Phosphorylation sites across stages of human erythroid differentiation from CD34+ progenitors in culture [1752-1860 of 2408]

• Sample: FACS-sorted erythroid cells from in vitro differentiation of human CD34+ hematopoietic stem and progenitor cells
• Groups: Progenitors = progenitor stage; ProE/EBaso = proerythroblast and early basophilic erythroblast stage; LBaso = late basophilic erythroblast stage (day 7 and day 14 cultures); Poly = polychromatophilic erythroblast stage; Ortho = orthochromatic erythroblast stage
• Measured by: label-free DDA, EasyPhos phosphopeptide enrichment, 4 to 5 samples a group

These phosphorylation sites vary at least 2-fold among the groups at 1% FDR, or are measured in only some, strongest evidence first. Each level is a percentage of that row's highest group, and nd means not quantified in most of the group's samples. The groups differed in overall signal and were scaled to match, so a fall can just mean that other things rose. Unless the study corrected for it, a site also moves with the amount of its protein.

Dynamin-1 (DNM1 S774) [Q05193]: Progenitors = 100, ProE/EBaso = 41, LBaso = 35, Poly = nd, Ortho = nd; Transcription factor E2F7 (E2F7 S410) [Q96AV8]: Progenitors = 29, ProE/EBaso = 37, LBaso = 73, Poly = 100, Ortho = 63; Phosphatidylinositol 4-kinase type 2-alpha (PI4K2A S9) [Q9BTU6]: Progenitors = 36, ProE/EBaso = 35, LBaso = 27, Poly = 50, Ortho = 100; Mitogen-activated protein kinase kinase kinase 1 (MAP3K1 T285) [Q13233]: Progenitors = 100, ProE/EBaso = 65, LBaso = 45, Poly = 39, Ortho = 36; Ubiquitin carboxyl-terminal hydrolase 15 (USP15 T226) [Q9Y4E8]: Progenitors = 38, ProE/EBaso = 61, LBaso = 61, Poly = 57, Ortho = 100; Protein strawberry notch homolog 1 (SBNO1 S794) [A3KN83]: Progenitors = 100, ProE/EBaso = 60, LBaso = 40, Poly = 34, Ortho = 38; General transcription factor IIF subunit 1 (GTF2F1 T437) [P35269]: Progenitors = 33, ProE/EBaso = 39, LBaso = 66, Poly = 64, Ortho = 100; Myc proto-oncogene protein (MYC S296) [P01106]: Progenitors = 100, ProE/EBaso = 54, LBaso = 37, Poly = nd, Ortho = nd; Centrosome-associated protein 350 (CEP350 S1502) [Q5VT06]: Progenitors = 33, ProE/EBaso = 34, LBaso = 48, Poly = 81, Ortho = 100; Lamin-B1 (LMNB1 S284) [P20700]: Progenitors = 80, ProE/EBaso = 96, LBaso = 100, Poly = 71, Ortho = 29; PPP2R1A-PPP2R2A-interacting phosphatase regulator 1 (PABIR1 S143) [Q96E09]: Progenitors = 30, ProE/EBaso = 31, LBaso = 37, Poly = 59, Ortho = 100; Centriolar coiled-coil protein of 110 kDa (CCP110 S170) [O43303]: Progenitors = 35, ProE/EBaso = 54, LBaso = 82, Poly = 100, Ortho = 75; Cordon-bleu protein-like 1 (COBLL1 S998) [Q53SF7]: Progenitors = 28, ProE/EBaso = 59, LBaso = 75, Poly = 100, Ortho = 66; Guanine nucleotide-binding protein G(s) subunit alpha isoforms short (GNAS S116) [A0A0A0MR13]: Progenitors = 27, ProE/EBaso = nd, LBaso = nd, Poly = 31, Ortho = 100.
Dedicator of cytokinesis protein 5 (DOCK5 S1789) [Q9H7D0]: Progenitors = 100, ProE/EBaso = 39, LBaso = nd, Poly = 34, Ortho = nd; PEST proteolytic signal-containing nuclear protein (PCNP T139) [Q8WW12]: Progenitors = 30, ProE/EBaso = 38, LBaso = 40, Poly = 52, Ortho = 100; ATPase family AAA domain-containing protein 2 (ATAD2 S141) [Q6PL18]: Progenitors = 27, ProE/EBaso = 31, LBaso = 47, Poly = 100, Ortho = 98; Plectin (PLEC S720) [Q15149]: Progenitors = 100, ProE/EBaso = 44, LBaso = 41, Poly = 27, Ortho = 42; Spectrin beta chain, non-erythrocytic 2 (SPTBN2 S2171) [O15020]: Progenitors = 60, ProE/EBaso = 100, LBaso = 67, Poly = 32, Ortho = nd; Heterochromatin protein 1-binding protein 3 (HP1BP3 S6) [Q5SSJ5]: Progenitors = 36, ProE/EBaso = 31, LBaso = 49, Poly = 70, Ortho = 100; PPP2R1A-PPP2R2A-interacting phosphatase regulator 1 (PABIR1 S147) [Q96E09]: Progenitors = 30, ProE/EBaso = 31, LBaso = 37, Poly = 59, Ortho = 100; NHS-like protein 3 (NHSL3 S669 and/or S673) [Q9P206]: Progenitors = 100, ProE/EBaso = 100, LBaso = 77, Poly = 49, Ortho = 30; Choline-phosphate cytidylyltransferase B (PCYT1B S346) [Q9Y5K3]: Progenitors = 100, ProE/EBaso = 81, LBaso = 54, Poly = 33, Ortho = 34; Nuclear receptor coactivator 5 (NCOA5 S381) [Q9HCD5]: Progenitors = 100, ProE/EBaso = 98, LBaso = 81, Poly = 67, Ortho = 36; Membrane protein MLC1 (MLC1 S177) [Q15049]: Progenitors = 46, ProE/EBaso = 100, LBaso = 43, Poly = 21, Ortho = nd; Transcriptional regulator ATRX (ATRX S1061) [P46100]: Progenitors = 100, ProE/EBaso = 61, LBaso = 38, Poly = 37, Ortho = 43; Msx2-interacting protein (SPEN S1268) [Q96T58]: Progenitors = 100, ProE/EBaso = 85, LBaso = 61, Poly = 57, Ortho = 29; Target of Myb1 membrane trafficking protein (TOM1 S355) [O60784]: Progenitors = 43, ProE/EBaso = 52, LBaso = 63, Poly = 50, Ortho = 100.
Phosphatidylinositol-3,5-bisphosphate 3-phosphatase MTMR6 (MTMR6 S561) [Q9Y217]: Progenitors = 41, ProE/EBaso = 27, LBaso = nd, Poly = 53, Ortho = 100; Phosphatidylinositol 4-kinase type 2-alpha (PI4K2A S464) [Q9BTU6]: Progenitors = 36, ProE/EBaso = 68, LBaso = 66, Poly = 78, Ortho = 100; BAR/IMD domain-containing adapter protein 2 (BAIAP2 S366) [Q9UQB8]: Progenitors = 100, ProE/EBaso = 32, LBaso = nd, Poly = nd, Ortho = nd; E3 ubiquitin-protein ligase HERC2 (HERC2 S2454) [O95714]: Progenitors = 87, ProE/EBaso = 97, LBaso = 100, Poly = 65, Ortho = 42; m7GpppN-mRNA hydrolase (DCP2 S329) [Q8IU60]: Progenitors = 33, ProE/EBaso = 62, LBaso = 100, Poly = 81, Ortho = nd; Transformation/transcription domain-associated protein (TRRAP S2077) [Q9Y4A5]: Progenitors = 100, ProE/EBaso = 52, LBaso = 52, Poly = 42, Ortho = 56; Cyclic AMP-dependent transcription factor ATF-7 (ATF7 S246) [P17544]: Progenitors = 100, ProE/EBaso = 70, LBaso = 53, Poly = 29, Ortho = nd; Protein Jade-1 (JADE1 S743) [Q6IE81]: Progenitors = 75, ProE/EBaso = 89, LBaso = 93, Poly = 100, Ortho = 36; Sialidase-3 (NEU3 S310) [Q9UQ49]: Progenitors = 46, ProE/EBaso = 100, LBaso = nd, Poly = 28, Ortho = nd; Biorientation of chromosomes in cell division protein 1-like 1 (BOD1L1 T658) [Q8NFC6]: Progenitors = 30, ProE/EBaso = 28, LBaso = 45, Poly = 73, Ortho = 100; BMP-2-inducible protein kinase (BMP2K S742) [Q9NSY1]: Progenitors = nd, ProE/EBaso = 34, LBaso = 46, Poly = 55, Ortho = 100; Protein PRRC2A (PRRC2A S1004) [P48634]: Progenitors = 38, ProE/EBaso = 32, LBaso = 58, Poly = 79, Ortho = 100; Sushi domain-containing protein 6 (SUSD6 S201) [Q92537]: Progenitors = nd, ProE/EBaso = 25, LBaso = 100, Poly = nd, Ortho = nd; Mediator of DNA damage checkpoint protein 1 (MDC1 T1198) [Q14676]: Progenitors = 30, ProE/EBaso = nd, LBaso = 34, Poly = 39, Ortho = 100.
GRB10-interacting GYF protein 1 (GIGYF1 S28) [O75420]: Progenitors = 33, ProE/EBaso = 68, LBaso = 90, Poly = 100, Ortho = 55; Protein kinase C delta type (PRKCD S645) [Q05655]: Progenitors = 100, ProE/EBaso = 34, LBaso = 26, Poly = nd, Ortho = nd; Coiled-coil domain-containing protein 86 (CCDC86 T42) [Q9H6F5]: Progenitors = nd, ProE/EBaso = 100, LBaso = 68, Poly = 31, Ortho = 27; E3 ubiquitin-protein ligase TRIP12 (TRIP12 S100) [Q14669]: Progenitors = 30, ProE/EBaso = 32, LBaso = 41, Poly = 42, Ortho = 100; Spectrin beta chain, erythrocytic (SPTB S2125) [P11277]: Progenitors = nd, ProE/EBaso = 21, LBaso = 33, Poly = 100, Ortho = 50; Zinc fingers and homeoboxes protein 1 (ZHX1 S648) [Q9UKY1]: Progenitors = 97, ProE/EBaso = 97, LBaso = 100, Poly = 72, Ortho = 38; A-kinase anchor protein 8-like (AKAP8L S283) [Q9ULX6]: Progenitors = 34, ProE/EBaso = 53, LBaso = 75, Poly = 82, Ortho = 100; BRISC and BRCA1-A complex member 1 (BABAM1 S8) [Q9NWV8]: Progenitors = 37, ProE/EBaso = 33, LBaso = 40, Poly = 52, Ortho = 100; ATP-citrate synthase (ACLY S455) [P53396]: Progenitors = 100, ProE/EBaso = 75, LBaso = 61, Poly = 39, Ortho = 40; Shugoshin 2 (SGO2 S1151) [Q562F6]: Progenitors = 32, ProE/EBaso = 44, LBaso = 49, Poly = 100, Ortho = nd; Exportin-4 (XPO4 S521) [Q9C0E2]: Progenitors = 100, ProE/EBaso = 96, LBaso = 81, Poly = 60, Ortho = 45; DNA topoisomerase 2-beta (TOP2B S1466) [Q02880]: Progenitors = 100, ProE/EBaso = 73, LBaso = 68, Poly = 45, Ortho = 29; Inositol hexakisphosphate and diphosphoinositol-pentakisphosphate kinase 2 (PPIP5K2 S1006) [O43314]: Progenitors = 29, ProE/EBaso = 40, LBaso = 53, Poly = 78, Ortho = 100; Zinc finger MYM-type protein 4 (ZMYM4 T107 and/or S110) [Q5VZL5]: Progenitors = 100, ProE/EBaso = 56, LBaso = 47, Poly = 36, Ortho = nd.
Calpastatin (CAST S373) [P20810]: Progenitors = 29, ProE/EBaso = 77, LBaso = 52, Poly = 55, Ortho = 100; B-cell lymphoma/leukemia 10 (BCL10 S138) [O95999]: Progenitors = 100, ProE/EBaso = 60, LBaso = 47, Poly = 38, Ortho = 40; Coiled-coil domain-containing protein 9 (CCDC9 S386) [Q9Y3X0]: Progenitors = 36, ProE/EBaso = 46, LBaso = 46, Poly = 70, Ortho = 100; Protein PRRC2B (PRRC2B S416) [Q5JSZ5]: Progenitors = 100, ProE/EBaso = 57, LBaso = 32, Poly = nd, Ortho = nd; Breast cancer metastasis-suppressor 1-like protein (BRMS1L S197) [Q5PSV4]: Progenitors = 66, ProE/EBaso = 81, LBaso = 80, Poly = 100, Ortho = 44; Mitogen-activated protein kinase kinase kinase 8 (MAP3K8 S141) [P41279]: Progenitors = 100, ProE/EBaso = 51, LBaso = 42, Poly = 34, Ortho = 56; 17S U2 SnRNP complex component HTATSF1 (HTATSF1 S529) [O43719]: Progenitors = 100, ProE/EBaso = 78, LBaso = 48, Poly = 39, Ortho = 60; Multifunctional protein CAD (CAD S1406) [P27708]: Progenitors = 100, ProE/EBaso = 90, LBaso = 80, Poly = 30, Ortho = nd; Rho guanine nucleotide exchange factor 2 (ARHGEF2 S109) [Q92974]: Progenitors = 79, ProE/EBaso = 29, LBaso = 38, Poly = nd, Ortho = 100; Catenin delta-1 (CTNND1 S899) [O60716]: Progenitors = 39, ProE/EBaso = 54, LBaso = 70, Poly = 100, Ortho = 34; Band 4.1-like protein 2 (EPB41L2 S715) [O43491]: Progenitors = 100, ProE/EBaso = 62, LBaso = 29, Poly = 30, Ortho = 53; Nuclear autoantigenic sperm protein (NASP S127) [P49321]: Progenitors = 69, ProE/EBaso = 100, LBaso = 89, Poly = 88, Ortho = 33; DNA mismatch repair protein Msh6 (MSH6 S14) [P52701]: Progenitors = 78, ProE/EBaso = 82, LBaso = 100, Poly = 97, Ortho = 39; Ras-responsive element-binding protein 1 (RREB1 S161) [Q92766]: Progenitors = 90, ProE/EBaso = 100, LBaso = 88, Poly = 55, Ortho = 28.
A-kinase anchor protein 11 (AKAP11 S1242) [Q9UKA4]: Progenitors = 100, ProE/EBaso = 48, LBaso = 47, Poly = 29, Ortho = 51; Treacle protein (TCOF1 T914) [Q13428]: Progenitors = 100, ProE/EBaso = 98, LBaso = 97, Poly = 87, Ortho = 43; Ral GTPase-activating protein subunit alpha-1 (RALGAPA1 S1478) [Q6GYQ0]: Progenitors = 32, ProE/EBaso = 42, LBaso = 58, Poly = 74, Ortho = 100; SAFB-like transcription modulator (SLTM S553) [Q9NWH9]: Progenitors = 95, ProE/EBaso = 97, LBaso = 100, Poly = 100, Ortho = 39; Mitogen-activated protein kinase kinase kinase 20 (MAP3K20 S727) [Q9NYL2]: Progenitors = 45, ProE/EBaso = 29, LBaso = 88, Poly = 100, Ortho = 74; Ubiquitin carboxyl-terminal hydrolase 20 (USP20 S132) [Q9Y2K6]: Progenitors = 49, ProE/EBaso = 45, LBaso = 47, Poly = 38, Ortho = 100; DnaJ homolog subfamily B member 2 (DNAJB2 S313) [P25686]: Progenitors = nd, ProE/EBaso = nd, LBaso = 16, Poly = 18, Ortho = 100; TP53-binding protein 1 (TP53BP1 S523) [Q12888]: Progenitors = 100, ProE/EBaso = 61, LBaso = 50, Poly = 31, Ortho = 44; TBC1 domain family member 5 (TBC1D5 S522) [Q92609]: Progenitors = 100, ProE/EBaso = 43, LBaso = 32, Poly = 32, Ortho = 58; Cell growth-regulating nucleolar protein (LYAR S260) [Q9NX58]: Progenitors = 100, ProE/EBaso = 78, LBaso = 66, Poly = 52, Ortho = 36; ATPase family AAA domain-containing protein 2 (ATAD2 S1139) [Q6PL18]: Progenitors = 29, ProE/EBaso = 37, LBaso = 51, Poly = 100, Ortho = nd; Nuclear pore complex protein Nup88 (NUP88 S46) [Q99567]: Progenitors = 32, ProE/EBaso = nd, LBaso = nd, Poly = nd, Ortho = 100; ATP-dependent 6-phosphofructokinase, platelet type (PFKP S386) [Q01813]: Progenitors = 100, ProE/EBaso = 67, LBaso = 53, Poly = 34, Ortho = 63; AF4/FMR2 family member 4 (AFF4 S836) [Q9UHB7]: Progenitors = 100, ProE/EBaso = 65, LBaso = nd, Poly = 33, Ortho = nd.
TP53-binding protein 1 (TP53BP1 S222) [Q12888]: Progenitors = 100, ProE/EBaso = 57, LBaso = 50, Poly = 42, Ortho = 31; Adenomatous polyposis coli protein (APC S744) [P25054]: Progenitors = 100, ProE/EBaso = 100, LBaso = 74, Poly = 53, Ortho = 31; Insulin receptor substrate 2 (IRS2 S1176) [Q9Y4H2]: Progenitors = 38, ProE/EBaso = 69, LBaso = 64, Poly = 72, Ortho = 100; Chromodomain-helicase-DNA-binding protein 7 (CHD7 S2956) [Q9P2D1]: Progenitors = 100, ProE/EBaso = 62, LBaso = 47, Poly = 37, Ortho = nd; Nuclear pore complex protein Nup98-Nup96 (NUP98 S888) [P52948]: Progenitors = 100, ProE/EBaso = 87, LBaso = 75, Poly = 46, Ortho = 42; BCLAF1 and THRAP3 family member 3 (BCLAF3 S78) [A2AJT9]: Progenitors = 100, ProE/EBaso = 75, LBaso = nd, Poly = 30, Ortho = nd; Proliferation marker protein Ki-67 (MKI67 S1131) [P46013]: Progenitors = 43, ProE/EBaso = 39, LBaso = 44, Poly = 84, Ortho = 100; Arginine-glutamic acid dipeptide repeats protein (RERE S642) [Q9P2R6]: Progenitors = 100, ProE/EBaso = 76, LBaso = 61, Poly = 37, Ortho = nd; Putative protein ATP11AUN (ATP11AUN S48) [Q6ZP68]: Progenitors = 100, ProE/EBaso = 93, LBaso = 65, Poly = 41, Ortho = 29; Kinesin light chain 3 (KLC3 S497) [Q6P597]: Progenitors = nd, ProE/EBaso = nd, LBaso = nd, Poly = 32, Ortho = 100; Endoplasmic reticulum junction formation protein lunapark (LNPK S194) [Q9C0E8]: Progenitors = nd, ProE/EBaso = 24, LBaso = 45, Poly = 100, Ortho = nd; AT-rich interactive domain-containing protein 1A (ARID1A S363) [O14497]: Progenitors = 100, ProE/EBaso = 71, LBaso = 67, Poly = 57, Ortho = 38; Gem-associated protein 5 (GEMIN5 S757) [Q8TEQ6]: Progenitors = 100, ProE/EBaso = 66, LBaso = 63, Poly = 55, Ortho = 42; Nuclear receptor corepressor 2 (NCOR2 S149 and/or S152) [Q9Y618]: Progenitors = 100, ProE/EBaso = 85, LBaso = 67, Poly = 48, Ortho = 32.
Junctional adhesion molecule A (F11R S287) [Q9Y624]: Progenitors = 32, ProE/EBaso = 32, LBaso = 34, Poly = 93, Ortho = 100; Vesicle-associated membrane protein-associated protein B/C (VAPB S156) [O95292]: Progenitors = 39, ProE/EBaso = 37, LBaso = 55, Poly = 57, Ortho = 100; MKI67 FHA domain-interacting nucleolar phosphoprotein (NIFK S247) [Q9BYG3]: Progenitors = 100, ProE/EBaso = 55, LBaso = 36, Poly = 38, Ortho = 55; Leukocyte receptor cluster member 8 (LENG8 S351) [Q96PV6]: Progenitors = 95, ProE/EBaso = 95, LBaso = 100, Poly = 98, Ortho = 40; Protein 4.2 (EPB42 T230) [P16452]: Progenitors = nd, ProE/EBaso = nd, LBaso = nd, Poly = 40, Ortho = 100; Protein transport protein Sec16A (SEC16A S122) [O15027]: Progenitors = 33, ProE/EBaso = 50, LBaso = 55, Poly = 60, Ortho = 100; Thyroid receptor-interacting protein 11 (TRIP11 T1846) [Q15643]: Progenitors = 51, ProE/EBaso = 100, LBaso = 67, Poly = 23, Ortho = nd; Sulfate transporter (SLC26A2 S16) [P50443]: Progenitors = 100, ProE/EBaso = 70, LBaso = 44, Poly = 34, Ortho = nd; Anillin (ANLN S927) [Q9NQW6]: Progenitors = 31, ProE/EBaso = 55, LBaso = 100, Poly = 74, Ortho = nd; Mast/stem cell growth factor receptor Kit (KIT Y823) [P10721]: Progenitors = 83, ProE/EBaso = 100, LBaso = 46, Poly = nd, Ortho = nd; A-kinase anchor protein 13 (AKAP13 S1602) [Q12802]: Progenitors = 94, ProE/EBaso = 34, LBaso = 41, Poly = 43, Ortho = 100.